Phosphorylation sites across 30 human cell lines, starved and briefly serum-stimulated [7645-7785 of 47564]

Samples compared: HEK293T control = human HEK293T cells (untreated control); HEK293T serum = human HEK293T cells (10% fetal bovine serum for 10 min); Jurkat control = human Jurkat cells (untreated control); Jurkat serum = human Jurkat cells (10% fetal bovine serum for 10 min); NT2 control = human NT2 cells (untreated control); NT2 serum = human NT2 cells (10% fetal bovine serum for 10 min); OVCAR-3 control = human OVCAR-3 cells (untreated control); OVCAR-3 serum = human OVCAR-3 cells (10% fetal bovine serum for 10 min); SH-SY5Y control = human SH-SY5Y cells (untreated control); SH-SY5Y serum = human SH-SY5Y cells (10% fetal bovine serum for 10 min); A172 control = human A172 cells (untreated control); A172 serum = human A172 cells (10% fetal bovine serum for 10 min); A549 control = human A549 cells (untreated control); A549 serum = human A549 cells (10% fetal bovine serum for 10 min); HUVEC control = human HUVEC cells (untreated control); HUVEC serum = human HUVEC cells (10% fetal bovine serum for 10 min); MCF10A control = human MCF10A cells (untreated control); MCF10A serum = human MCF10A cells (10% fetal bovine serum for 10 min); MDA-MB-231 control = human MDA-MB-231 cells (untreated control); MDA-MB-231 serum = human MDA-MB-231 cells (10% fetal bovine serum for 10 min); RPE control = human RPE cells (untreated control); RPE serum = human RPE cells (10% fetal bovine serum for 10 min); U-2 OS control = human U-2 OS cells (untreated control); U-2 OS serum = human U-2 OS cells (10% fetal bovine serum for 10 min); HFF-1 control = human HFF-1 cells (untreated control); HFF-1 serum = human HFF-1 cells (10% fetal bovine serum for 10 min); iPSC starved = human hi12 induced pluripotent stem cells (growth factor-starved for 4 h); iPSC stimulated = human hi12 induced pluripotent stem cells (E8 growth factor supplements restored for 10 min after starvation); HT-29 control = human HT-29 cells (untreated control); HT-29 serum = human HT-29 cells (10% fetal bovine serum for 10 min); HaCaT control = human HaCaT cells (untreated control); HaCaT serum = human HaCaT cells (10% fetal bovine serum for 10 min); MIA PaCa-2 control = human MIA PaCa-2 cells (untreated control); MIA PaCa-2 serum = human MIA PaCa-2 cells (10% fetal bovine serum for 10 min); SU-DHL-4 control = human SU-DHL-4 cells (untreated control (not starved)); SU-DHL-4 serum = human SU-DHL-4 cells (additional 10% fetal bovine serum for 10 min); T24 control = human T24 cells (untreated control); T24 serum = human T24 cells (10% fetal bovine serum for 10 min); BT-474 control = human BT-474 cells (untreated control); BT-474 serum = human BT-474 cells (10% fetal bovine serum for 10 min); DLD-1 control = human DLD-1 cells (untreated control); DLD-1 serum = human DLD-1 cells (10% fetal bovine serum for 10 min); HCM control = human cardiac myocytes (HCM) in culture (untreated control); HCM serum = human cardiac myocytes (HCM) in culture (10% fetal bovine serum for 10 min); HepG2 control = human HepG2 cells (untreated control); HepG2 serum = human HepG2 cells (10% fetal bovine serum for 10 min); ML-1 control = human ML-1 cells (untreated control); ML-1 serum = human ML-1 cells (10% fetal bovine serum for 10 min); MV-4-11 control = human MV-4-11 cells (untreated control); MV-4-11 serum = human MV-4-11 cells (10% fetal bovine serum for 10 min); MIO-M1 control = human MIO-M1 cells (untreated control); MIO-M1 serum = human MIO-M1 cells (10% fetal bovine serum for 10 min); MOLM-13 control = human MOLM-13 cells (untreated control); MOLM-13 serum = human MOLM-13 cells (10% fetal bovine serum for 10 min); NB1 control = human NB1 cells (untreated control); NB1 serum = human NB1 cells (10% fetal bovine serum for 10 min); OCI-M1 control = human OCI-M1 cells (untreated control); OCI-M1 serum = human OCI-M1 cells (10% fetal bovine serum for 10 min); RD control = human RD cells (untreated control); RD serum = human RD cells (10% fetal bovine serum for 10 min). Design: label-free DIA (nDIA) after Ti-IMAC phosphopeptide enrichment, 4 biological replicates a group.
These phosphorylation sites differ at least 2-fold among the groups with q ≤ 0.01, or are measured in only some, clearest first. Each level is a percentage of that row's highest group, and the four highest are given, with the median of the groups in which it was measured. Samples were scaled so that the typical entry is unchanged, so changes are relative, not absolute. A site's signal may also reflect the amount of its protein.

| Gene | Site | Accession | Name | Levels |
| --- | --- | --- | --- | --- |
| TRAF3IP2 | S155 | O43734 | E3 ubiquitin ligase TRAF3IP2 | BT-474 control (100), HCM control (67), HCM serum (40), HFF-1 control (37), median of 32 (3) |
| RAB11FIP5 | S176 | Q9BXF6 | Rab11 family-interacting protein 5 | HFF-1 control (100), HFF-1 serum (72), RPE control (61), RPE serum (42), median of 52 (10) |
| ZDHHC14 | S455 | Q8IZN3 | Palmitoyltransferase ZDHHC14 | MIA PaCa-2 control (100), MIA PaCa-2 serum (75), NB1 control (34), RD control (28), median of 52 (9) |
| IFI16 | S168 | Q16666 | Gamma-interferon-inducible protein 16 | MCF10A control (100), SU-DHL-4 control (96), SU-DHL-4 serum (91), Jurkat control (90), median of 28 (28) |
| RAPGEF2 | S501 | Q9Y4G8 | Rap guanine nucleotide exchange factor 2 | HFF-1 control (100), RPE serum (99), HUVEC control (71), HUVEC serum (66), median of 52 (11) |
| TOM1L2 | S168 | Q6ZVM7 | TOM1-like protein 2 | HaCaT serum (100), HaCaT control (58), HCM control (21), HCM serum (19), median of 16 (7) |
| SRRM2 | S420 | Q9UQ35 | Serine/arginine repetitive matrix protein 2 | NT2 control (100), SH-SY5Y control (73), HEK293T control (70), MIA PaCa-2 control (64), median of 54 (20) |
| LIG1 | S229 | P18858 | DNA ligase 1 | HaCaT serum (100), HaCaT control (67), MOLM-13 control (50), U-2 OS control (46), median of 38 (13) |
| LMO7 | S867 | Q8WWI1 | LIM domain only protein 7 | HFF-1 control (100), HFF-1 serum (88), RPE control (61), RPE serum (50), median of 60 (4) |
| PIEZO1 | S1396 | Q92508 | Piezo-type mechanosensitive ion channel component 1 | HFF-1 control (100), HCM control (95), MIO-M1 control (82), HaCaT control (81), median of 38 (16) |
| ZNF318 | S1856 | Q5VUA4 | Zinc finger protein 318 | SU-DHL-4 control (100), SU-DHL-4 serum (81), OCI-M1 control (79), MOLM-13 control (73), median of 58 (11) |
| RRBP1 | S615 | Q9P2E9 | Ribosome-binding protein 1 | T24 control (100), T24 serum (74), HaCaT control (48), HaCaT serum (42), median of 60 (16) |
| ARHGAP4 | S930 | P98171 | Rho GTPase-activating protein 4 | OCI-M1 serum (100), OCI-M1 control (94), MV-4-11 serum (89), MV-4-11 control (89), median of 18 (23) |
| DOCK9 | S443 | Q9BZ29 | Dedicator of cytokinesis protein 9 | HUVEC control (100), MCF10A control (92), HUVEC serum (90), MCF10A serum (61), median of 46 (6) |
| CAVIN2 | S16 | O95810 | Caveolae-associated protein 2 | HUVEC control (100), HUVEC serum (87), A172 serum (38), A172 control (36), median of 22 (13) |
| PHLDB1 | Y156 | Q86UU1 | Pleckstrin homology-like domain family B member 1 | HFF-1 serum (100), HCM serum (80), T24 serum (40), RPE serum (36), median of 44 (9) |
| ULK1 | S588 | O75385 | Serine/threonine-protein kinase ULK1 | A172 control (100), A172 serum (78), BT-474 control (67), MIO-M1 control (67), median of 48 (18) |
| TNS1 | S889 | Q9HBL0 | Tensin-1 | HFF-1 serum (100), HFF-1 control (68), HCM serum (60), HUVEC control (52), median of 40 (5) |
| ADRB2 | S246 | P07550 | Beta-2 adrenergic receptor | RPE serum (100), MDA-MB-231 control (88), MDA-MB-231 serum (79), T24 serum (59), median of 32 (9) |
| VAPB | S156 | O95292 | Vesicle-associated membrane protein-associated protein B/C | T24 serum (100), BT-474 serum (83), BT-474 control (75), T24 control (66), median of 52 (12) |
| PATJ | S44 | Q8NI35 | InaD-like protein | DLD-1 control (100), MCF10A serum (100), DLD-1 serum (91), MCF10A control (75), median of 28 (8) |
| CDK11B | S234 | P21127 | Cyclin-dependent kinase 11B | SH-SY5Y control (100), OVCAR-3 serum (93), OVCAR-3 control (85), SH-SY5Y serum (71), median of 54 (12) |
| DDA1 | S33 | Q9BW61 | DET1- and DDB1-associated protein 1 | HCM serum (100), MIO-M1 serum (100), BT-474 serum (98), HaCaT serum (79), median of 46 (10) |
| INPPL1 | S1003 | O15357 | Phosphatidylinositol 3,4,5-trisphosphate 5-phosphatase 2 | BT-474 serum (100), HFF-1 serum (94), RPE serum (93), OCI-M1 serum (89), median of 60 (39) |
| DLG5 | S962 | Q8TDM6 | Disks large homolog 5 | RD control (100), RPE serum (91), DLD-1 serum (88), RPE control (71), median of 48 (15) |
| CCDC9 | S248 | Q9Y3X0 | Coiled-coil domain-containing protein 9 | HT-29 control (100), MDA-MB-231 serum (64), HFF-1 control (53), HCM control (52), median of 36 (18) |
| HR | S30 | O43593 | Lysine-specific demethylase hairless | NB1 control (100), NB1 serum (67), HaCaT control (51), HaCaT serum (33), median of 16 (5) |
| SH3KBP1 | S572 | Q96B97 | SH3 domain-containing kinase-binding protein 1 | ML-1 serum (100), MIO-M1 control (92), MV-4-11 serum (91), HT-29 control (87), median of 42 (18) |
| CAMSAP1 | S1196 | Q5T5Y3 | Calmodulin-regulated spectrin-associated protein 1 | HCM control (100), HCM serum (53), BT-474 control (19), HFF-1 control (14), median of 32 (6) |
| FCHSD2 | S669 | O94868 | F-BAR and double SH3 domains protein 2 | NB1 control (100), Jurkat serum (95), NB1 serum (73), Jurkat control (73), median of 42 (15) |
| SIK2 | S545 | Q9H0K1 | Serine/threonine-protein kinase SIK2 | ML-1 serum (100), OVCAR-3 serum (84), OCI-M1 serum (77), MDA-MB-231 serum (75), median of 56 (24) |
| RAI1 | T1297 | Q7Z5J4 | Retinoic acid-induced protein 1 | BT-474 control (100), BT-474 serum (87), OVCAR-3 control (49), MDA-MB-231 control (38), median of 38 (9) |
| FOXO1 | S432 | Q12778 | Forkhead box protein O1 | SU-DHL-4 control (100), SU-DHL-4 serum (59), HepG2 control (56), HUVEC serum (53), median of 40 (7) |
| HELZ | S1247 | P42694 | Probable helicase with zinc finger domain | MIO-M1 control (100), HFF-1 control (90), OVCAR-3 control (82), A172 control (76), median of 60 (25) |
| DLG1 | S573 | Q12959 | Disks large homolog 1 | HaCaT control (100), HaCaT serum (65), DLD-1 control (64), DLD-1 serum (51), median of 36 (19) |
| CCDC85C | S258 | A6NKD9 | Coiled-coil domain-containing protein 85C | MCF10A control (100), HepG2 control (76), SH-SY5Y control (75), HaCaT control (72), median of 52 (31) |
| C2CD3 | S2328 | Q4AC94 | C2 domain-containing protein 3 | A172 serum (100), A172 control (78), BT-474 serum (66), BT-474 control (59), median of 60 (16) |
| WWC3 | S294 | Q9ULE0 | Protein WWC3 | BT-474 control (100), BT-474 serum (92), HCM control (55), ML-1 control (24), median of 18 (4) |
| SRRT | S136 | Q9BXP5 | Serrate RNA effector molecule homolog | U-2 OS serum (100), T24 serum (89), A549 serum (68), DLD-1 serum (63), median of 60 (9) |
| SAR1A | T139 | Q9NR31 | Small COPII coat GTPase SAR1A | MIA PaCa-2 control (100), MIA PaCa-2 serum (83), OVCAR-3 control (82), HaCaT control (78), median of 32 (2) |
| HJURP | S140 | Q8NCD3 | Holliday junction recognition protein | Jurkat serum (100), U-2 OS control (91), MIA PaCa-2 control (90), U-2 OS serum (87), median of 56 (26) |
| FTSJ3 | S644 | Q8IY81 | pre-rRNA 2'-O-ribose RNA methyltransferase FTSJ3 | A549 serum (100), A549 control (100), U-2 OS serum (62), Jurkat serum (60), median of 60 (16) |
| C2CD2 | S519 | Q9Y426 | C2 domain-containing protein 2 | HCM control (100), BT-474 serum (84), BT-474 control (82), HCM serum (68), median of 44 (16) |
| SPTAN1 | S1207 | Q13813 | Spectrin alpha chain, non-erythrocytic 1 | HCM control (100), HCM serum (90), NB1 control (21), DLD-1 control (20), median of 32 (4) |
| CEP170B | S518 | Q9Y4F5 | Centrosomal protein of 170 kDa protein B | HaCaT control (100), HaCaT serum (79), T24 control (59), T24 serum (38), median of 20 (12) |
| ZC3H11A | T579 | O75152 | Zinc finger CCCH domain-containing protein 11A | DLD-1 control (100), HaCaT serum (57), iPSC stimulated (56), DLD-1 serum (53), median of 46 (21) |
| ABLIM1 | S458 | O14639 | Actin-binding LIM protein 1 | U-2 OS control (100), U-2 OS serum (62), HUVEC control (56), HUVEC serum (49), median of 46 (9) |
| TANC1 | S1668 | Q9C0D5 | Protein TANC1 | HUVEC control (100), HUVEC serum (80), RPE control (59), MIO-M1 control (43), median of 54 (21) |
| ITGB4 | S1483 | P16144 | Integrin beta-4 | MCF10A serum (100), HaCaT serum (46), MCF10A control (25), HaCaT control (23), median of 28 (6) |
| ASPM | S190 | Q8IZT6 | Abnormal spindle-like microcephaly-associated protein | OCI-M1 control (100), OCI-M1 serum (89), MOLM-13 serum (89), MOLM-13 control (88), median of 34 (22) |
| ILF2 | S52 | Q12905 | Interleukin enhancer-binding factor 2 | HepG2 serum (100), NT2 control (89), HepG2 control (83), HEK293T serum (73), median of 50 (24) |
| R3HDM1 | S282 | Q15032 | R3H domain-containing protein 1 | MIA PaCa-2 control (100), Jurkat control (88), MIA PaCa-2 serum (78), HaCaT control (72), median of 60 (11) |
| DDX3Y | S408 | O15523 | ATP-dependent RNA helicase DDX3Y | SU-DHL-4 control (100), SU-DHL-4 serum (96), HepG2 serum (44), HepG2 control (40), median of 46 (6) |
| CDK12 | S1053 | Q9NYV4 | Cyclin-dependent kinase 12 | BT-474 serum (100), BT-474 control (75), OCI-M1 control (64), iPSC starved (63), median of 58 (6) |
| PLEC | S4642 | Q15149 | Plectin | HFF-1 control (100), HFF-1 serum (86), MCF10A control (55), MCF10A serum (44), median of 60 (10) |
| GPATCH8 | S1009 | Q9UKJ3 | G patch domain-containing protein 8 | OVCAR-3 serum (100), Jurkat control (91), HEK293T control (85), SU-DHL-4 serum (82), median of 48 (15) |
| SYNCRIP | S159 | O60506 | Heterogeneous nuclear ribonucleoprotein Q | SH-SY5Y control (100), SH-SY5Y serum (96), OCI-M1 control (88), MOLM-13 serum (83), median of 54 (19) |
| ATL1 | S10 | Q8WXF7 | Atlastin-1 | ML-1 serum (100), HFF-1 serum (82), ML-1 control (78), NB1 serum (74), median of 38 (19) |
| AHNAK | S1123 | Q09666 | Neuroblast differentiation-associated protein AHNAK | HFF-1 control (100), HFF-1 serum (65), HCM serum (34), HaCaT serum (30), median of 46 (4) |
| SLC12A2 | S940 | P55011 | Solute carrier family 12 member 2 | NB1 serum (100), NB1 control (93), A549 control (62), Jurkat serum (61), median of 46 (12) |
| DIDO1 | T1469 | Q9BTC0 | Death-inducer obliterator 1 | NT2 control (100), BT-474 control (79), iPSC starved (73), NT2 serum (69), median of 60 (21) |
| BCL2L13 | S444 | Q9BXK5 | Bcl-2-like protein 13 | ML-1 control (100), ML-1 serum (98), RPE control (57), HaCaT control (53), median of 60 (16) |
| PARP4 | T101 | Q9UKK3 | Protein mono-ADP-ribosyltransferase PARP4 | RPE control (100), HUVEC serum (89), HUVEC control (83), HCM control (74), median of 48 (8) |
| PPP1R13L | S120 | Q8WUF5 | RelA-associated inhibitor | OVCAR-3 serum (100), U-2 OS serum (52), BT-474 serum (48), MDA-MB-231 control (46), median of 30 (11) |
| RELCH | S792 | Q9P260 | RAB11-binding protein RELCH | OCI-M1 control (100), OCI-M1 serum (84), SU-DHL-4 control (56), SU-DHL-4 serum (36), median of 32 (9) |
| DENND2B | T364 | P78524 | DENN domain-containing protein 2B | OVCAR-3 control (100), OVCAR-3 serum (85), HaCaT control (61), SH-SY5Y control (43), median of 40 (7) |
| NT5C2 | S502 | P49902 | Cytosolic purine 5'-nucleotidase | OCI-M1 serum (100), OCI-M1 control (89), iPSC stimulated (61), iPSC starved (36), median of 58 (12) |
| TIAM1 | S1020 | Q13009 | Rho guanine nucleotide exchange factor TIAM1 | NB1 serum (100), NB1 control (85), MDA-MB-231 control (43), MDA-MB-231 serum (43), median of 34 (4) |
| TCF20 | S871 | Q9UGU0 | Transcription factor 20 | NB1 control (100), OCI-M1 control (98), NB1 serum (93), iPSC stimulated (87), median of 60 (24) |
| FLNA | S2053 | P21333 | Filamin-A | iPSC stimulated (100), iPSC starved (91), T24 serum (82), A172 control (72), median of 46 (16) |
| DMWD | S545 | Q09019 | Dystrophia myotonica WD repeat-containing protein | HCM serum (100), HFF-1 serum (81), ML-1 serum (79), HCM control (72), median of 54 (21) |
| NDE1 | S211 | Q9NXR1 | Nuclear distribution protein nudE homolog 1 | MIO-M1 control (100), NB1 serum (95), NB1 control (93), HFF-1 control (82), median of 60 (25) |
| IMMT | S528 | Q16891 | MICOS complex subunit MIC60 | MCF10A control (100), MCF10A serum (71), MOLM-13 serum (67), MOLM-13 control (62), median of 32 (3) |
| TACC2 | S2557 | O95359 | Transforming acidic coiled-coil-containing protein 2 | A549 control (100), A549 serum (82), HaCaT control (62), OVCAR-3 control (58), median of 56 (14) |
| SLC44A2 | T691 | Q8IWA5 | Choline transporter-like protein 2 | HCM serum (100), HCM control (95), SU-DHL-4 control (88), HFF-1 serum (61), median of 42 (14) |
| MIA2 | S1255 | Q96PC5 | Melanoma inhibitory activity protein 2 | HepG2 control (100), HepG2 serum (94), HCM control (62), HCM serum (59), median of 60 (23) |
| TFDP2 | T66 | Q14188 | Transcription factor Dp-2 | NB1 control (100), NB1 serum (66), SH-SY5Y control (55), HEK293T control (40), median of 20 (12) |
| AHNAK2 | S447 | Q8IVF2 | Protein AHNAK2 | HCM control (100), HCM serum (73), HaCaT serum (36), RPE serum (32), median of 26 (8) |
| RYBP | S99 | Q8N488 | RING1 and YY1-binding protein | NT2 control (100), NT2 serum (78), SH-SY5Y control (40), Jurkat control (39), median of 40 (7) |
| DCAF11 | S147 | Q8TEB1 | DDB1- and CUL4-associated factor 11 | SU-DHL-4 control (100), HepG2 control (80), SU-DHL-4 serum (74), HepG2 serum (74), median of 48 (9) |
| RIF1 | S1772 | Q5UIP0 | Telomere-associated protein RIF1 | iPSC stimulated (100), Jurkat serum (83), Jurkat control (72), MIA PaCa-2 control (63), median of 58 (15) |
| AATF | S433 | Q9NY61 | Protein AATF | HepG2 control (100), SU-DHL-4 control (99), HepG2 serum (98), MOLM-13 serum (81), median of 56 (7) |
| SIPA1L3 | S97 | O60292 | Signal-induced proliferation-associated 1-like protein 3 | OVCAR-3 serum (100), A549 serum (78), OVCAR-3 control (76), ML-1 serum (46), median of 46 (6) |
| MTCH1 | S381 | Q9NZJ7 | Mitochondrial carrier homolog 1 | MCF10A control (100), ML-1 control (90), ML-1 serum (82), MCF10A serum (79), median of 38 (11) |
| MBD3 | S56 | O95983 | Methyl-CpG-binding domain protein 3 | MOLM-13 control (100), MIA PaCa-2 control (88), MOLM-13 serum (85), HEK293T serum (76), median of 60 (21) |
| FGD6 | S692 | Q6ZV73 | FYVE, RhoGEF and PH domain-containing protein 6 | A549 control (100), HaCaT serum (96), A549 serum (92), NT2 control (78), median of 56 (16) |
| ZNF703 | S78 | Q9H7S9 | Zinc finger protein 703 | DLD-1 serum (100), HEK293T serum (46), HFF-1 serum (42), A172 serum (29), median of 34 (10) |
| DCAF1 | S979 | Q9Y4B6 | DDB1- and CUL4-associated factor 1 | U-2 OS serum (100), MIO-M1 serum (44), HCM serum (42), MV-4-11 control (39), median of 56 (9) |
| MAP3K21 | T592 | Q5TCX8 | Mitogen-activated protein kinase kinase kinase 21 | A549 control (100), MCF10A control (88), A549 serum (83), NT2 control (81), median of 28 (21) |
| ARHGEF17 | S527 | Q96PE2 | Rho guanine nucleotide exchange factor 17 | HFF-1 serum (100), HCM serum (52), HFF-1 control (36), HCM control (28), median of 52 (7) |
| SPDL1 | S515 | Q96EA4 | Protein Spindly | A172 serum (100), A172 control (97), NT2 control (77), NT2 serum (61), median of 28 (29) |
| CEP170B | S224 | Q9Y4F5 | Centrosomal protein of 170 kDa protein B | HFF-1 control (100), A172 serum (88), A172 control (87), HFF-1 serum (79), median of 42 (15) |
| PALM3 | S260 | A6NDB9 | Paralemmin-3 | iPSC starved (100), iPSC stimulated (100), SH-SY5Y control (72), NT2 serum (66), median of 38 (20) |
| CAMK2B | S280 | Q13554 | Calcium/calmodulin-dependent protein kinase type II subunit beta | HCM control (100), HCM serum (59), BT-474 control (37), HepG2 serum (34), median of 24 (10) |
| TEX2 | S196 | Q8IWB9 | Testis-expressed protein 2 | MIA PaCa-2 control (100), MIA PaCa-2 serum (96), OVCAR-3 control (76), HT-29 control (66), median of 30 (10) |
| BCR | Y177 | P11274 | Breakpoint cluster region protein | MV-4-11 serum (100), MV-4-11 control (96), NB1 serum (70), NB1 control (34), median of 26 (2) |
| MIDEAS | T715 | Q6PJG2 | Mitotic deacetylase-associated SANT domain protein | MCF10A control (100), HUVEC control (94), MDA-MB-231 control (83), BT-474 control (69), median of 60 (31) |
| ARFGAP3 | S212 | Q9NP61 | ADP-ribosylation factor GTPase-activating protein 3 | HFF-1 control (100), ML-1 control (65), ML-1 serum (58), T24 control (35), median of 34 (11) |
| BCL2L13 | S303 | Q9BXK5 | Bcl-2-like protein 13 | HaCaT serum (100), HaCaT control (99), HEK293T control (52), T24 serum (49), median of 44 (8) |
| SYNM | S1044 and/or S1049 | O15061 | Synemin | NB1 control (100), NB1 serum (51), ML-1 control (26), MIO-M1 control (23), median of 32 (7) |
| PANK4 | T406 | Q9NVE7 | 4'-phosphopantetheine phosphatase | HUVEC control (100), BT-474 control (90), MIA PaCa-2 serum (82), MCF10A control (79), median of 56 (13) |
| YES1 | Y32 | P07947 | Tyrosine-protein kinase Yes | HCM control (100), HCM serum (61), HFF-1 control (42), OCI-M1 serum (30), median of 24 (12) |
| PRC1 | S513 | O43663 | Protein regulator of cytokinesis 1 | HaCaT control (100), HaCaT serum (93), HT-29 control (90), T24 control (85), median of 58 (39) |
| SMG6 | S363 | Q86US8 | Telomerase-binding protein EST1A | iPSC stimulated (100), iPSC starved (96), Jurkat serum (83), Jurkat control (80), median of 46 (15) |
| SOWAHB | S166 | A6NEL2 | Ankyrin repeat domain-containing protein SOWAHB | HT-29 serum (100), HT-29 control (99), DLD-1 control (87), OVCAR-3 control (87), median of 20 (4) |
| ARFIP1 | T361 | P53367 | Arfaptin-1 | HFF-1 serum (100), MCF10A serum (64), HCM serum (51), HepG2 serum (36), median of 56 (8) |
| TRAPPC12 | S182 | Q8WVT3 | Trafficking protein particle complex subunit 12 | HCM serum (100), HFF-1 serum (84), T24 serum (54), MCF10A serum (51), median of 54 (18) |
| CDC42EP3 | S144 | Q9UKI2 | Cdc42 effector protein 3 | ML-1 serum (100), ML-1 control (93), RPE serum (90), RPE control (75), median of 56 (12) |
| DCP1B | S448 | Q8IZD4 | mRNA-decapping enzyme 1B | MV-4-11 serum (100), NT2 control (95), MV-4-11 control (93), NT2 serum (89), median of 60 (17) |
| PKP4 | S75 | Q99569 | Plakophilin-4 | MDA-MB-231 control (100), MDA-MB-231 serum (89), A549 control (87), HFF-1 control (71), median of 56 (28) |
| SGO1 | S436 | Q5FBB7 | Shugoshin 1 | NT2 control (100), MDA-MB-231 serum (75), MDA-MB-231 control (75), NT2 serum (74), median of 54 (31) |
| RPAP3 | S481 | Q9H6T3 | RNA polymerase II-associated protein 3 | SU-DHL-4 control (100), SU-DHL-4 serum (48), NT2 control (34), DLD-1 serum (18), median of 60 (3) |
| RAB11FIP5 | S280 | Q9BXF6 | Rab11 family-interacting protein 5 | MIO-M1 serum (100), HCM serum (99), A172 serum (49), HCM control (43), median of 36 (12) |
| ATP5IF1 | S63 | Q9UII2 | ATPase inhibitor, mitochondrial | NT2 control (100), NT2 serum (81), HT-29 control (66), HT-29 serum (54), median of 52 (7) |
| MARK3 | S45 | P27448 | MAP/microtubule affinity-regulating kinase 3 | ML-1 serum (100), OVCAR-3 serum (86), OVCAR-3 control (72), ML-1 control (44), median of 50 (12) |
| PDCD5 | S42 | O14737 | Programmed cell death protein 5 | HUVEC control (100), HUVEC serum (60), OVCAR-3 serum (45), HFF-1 serum (37), median of 56 (9) |
| KIAA1671 | S1786 | Q9BY89 | Uncharacterized protein KIAA1671 | U-2 OS control (100), U-2 OS serum (100), HaCaT control (53), HaCaT serum (50), median of 40 (12) |
| IRS1 | T453 | P35568 | Insulin receptor substrate 1 | HCM serum (100), DLD-1 control (96), DLD-1 serum (89), MIA PaCa-2 serum (86), median of 40 (14) |
| MDC1 | S964 | Q14676 | Mediator of DNA damage checkpoint protein 1 | HT-29 serum (100), HT-29 control (96), MCF10A control (82), HEK293T serum (77), median of 56 (39) |
| AHNAK | T651 | Q09666 | Neuroblast differentiation-associated protein AHNAK | MIO-M1 serum (100), MIO-M1 control (98), HaCaT serum (91), HCM control (83), median of 22 (31) |
| NEK4 | S639 | P51957 | Serine/threonine-protein kinase Nek4 | MDA-MB-231 serum (100), ML-1 serum (67), MIO-M1 serum (63), RPE serum (49), median of 36 (21) |
| CIZ1 | T567 | Q9ULV3 | Cip1-interacting zinc finger protein | BT-474 serum (100), DLD-1 serum (75), MIO-M1 serum (69), MIA PaCa-2 serum (41), median of 46 (11) |
| RBM33 | T946 | Q96EV2 | RNA-binding protein 33 | MV-4-11 serum (100), MV-4-11 control (79), MOLM-13 serum (55), MOLM-13 control (52), median of 54 (5) |
| STK3 | S406 | Q13188 | Serine/threonine-protein kinase 3 | HCM control (100), HT-29 control (71), MCF10A control (55), BT-474 control (54), median of 56 (7) |
| NCOR1 | S2084 | O75376 | Nuclear receptor corepressor 1 | SU-DHL-4 control (100), SU-DHL-4 serum (77), SH-SY5Y control (63), SH-SY5Y serum (54), median of 52 (22) |
| GAPVD1 | S454 | Q14C86 | GTPase-activating protein and VPS9 domain-containing protein 1 | ML-1 control (100), ML-1 serum (63), HEK293T serum (54), HCM serum (51), median of 48 (22) |
| PACS1 | S529 | Q6VY07 | Phosphofurin acidic cluster sorting protein 1 | HUVEC control (100), HUVEC serum (98), HFF-1 control (81), RPE control (79), median of 52 (21) |
| TRIP12 | S997 | Q14669 | E3 ubiquitin-protein ligase TRIP12 | A549 control (100), HCM control (90), A172 control (88), RD control (83), median of 60 (24) |
| TTC7A | S672 | Q9ULT0 | Tetratricopeptide repeat protein 7A | DLD-1 serum (100), DLD-1 control (78), HFF-1 control (73), A549 serum (62), median of 34 (17) |
| PCDH1 | S902 | Q08174 | Protocadherin-1 | HUVEC control (100), HUVEC serum (78), MIA PaCa-2 control (8), MIA PaCa-2 serum (4), median of 14 (2) |
| NAA10 | S186 | P41227 | N-alpha-acetyltransferase 10 | HT-29 serum (100), HT-29 control (91), MIA PaCa-2 control (77), HaCaT control (75), median of 60 (5) |
| SHTN1 | S101 | A0MZ66 | Shootin-1 | OVCAR-3 serum (100), OVCAR-3 control (77), ML-1 serum (51), DLD-1 serum (39), median of 26 (9) |
| ZNF800 | S317 | Q2TB10 | Zinc finger protein 800 | SU-DHL-4 control (100), MIO-M1 serum (74), SU-DHL-4 serum (72), MIA PaCa-2 serum (64), median of 34 (2) |
| SKAP2 | S6 | O75563 | Src kinase-associated phosphoprotein 2 | MV-4-11 control (100), MCF10A serum (99), MV-4-11 serum (96), OCI-M1 serum (74), median of 10 (59) |
| VAT1 | S44 | Q99536 | Synaptic vesicle membrane protein VAT-1 homolog | HUVEC control (100), HUVEC serum (89), HCM control (63), HCM serum (61), median of 58 (13) |
| ANLN | T401 | Q9NQW6 | Anillin | MIO-M1 control (100), MIO-M1 serum (59), BT-474 control (54), BT-474 serum (49), median of 32 (10) |
| ANKRD17 | S1457 | O75179 | Ankyrin repeat domain-containing protein 17 | iPSC stimulated (100), OCI-M1 control (97), OCI-M1 serum (94), HEK293T serum (71), median of 56 (12) |
| KIDINS220 | S1681 | Q9ULH0 | Kinase D-interacting substrate of 220 kDa | NT2 control (100), HFF-1 serum (76), HEK293T control (76), NB1 control (76), median of 56 (33) |
| ZDHHC5 | S296 | Q9C0B5 | Palmitoyltransferase ZDHHC5 | HaCaT control (100), MCF10A control (58), BT-474 control (39), HFF-1 control (31), median of 58 (6) |
| PRAG1 | S263 | Q86YV5 | Inactive tyrosine-protein kinase PRAG1 | ML-1 control (100), DLD-1 control (85), MV-4-11 control (79), MV-4-11 serum (74), median of 28 (22) |
| FNBP1 | S359 | Q96RU3 | Formin-binding protein 1 | T24 control (100), T24 serum (82), HFF-1 serum (70), HFF-1 control (65), median of 58 (17) |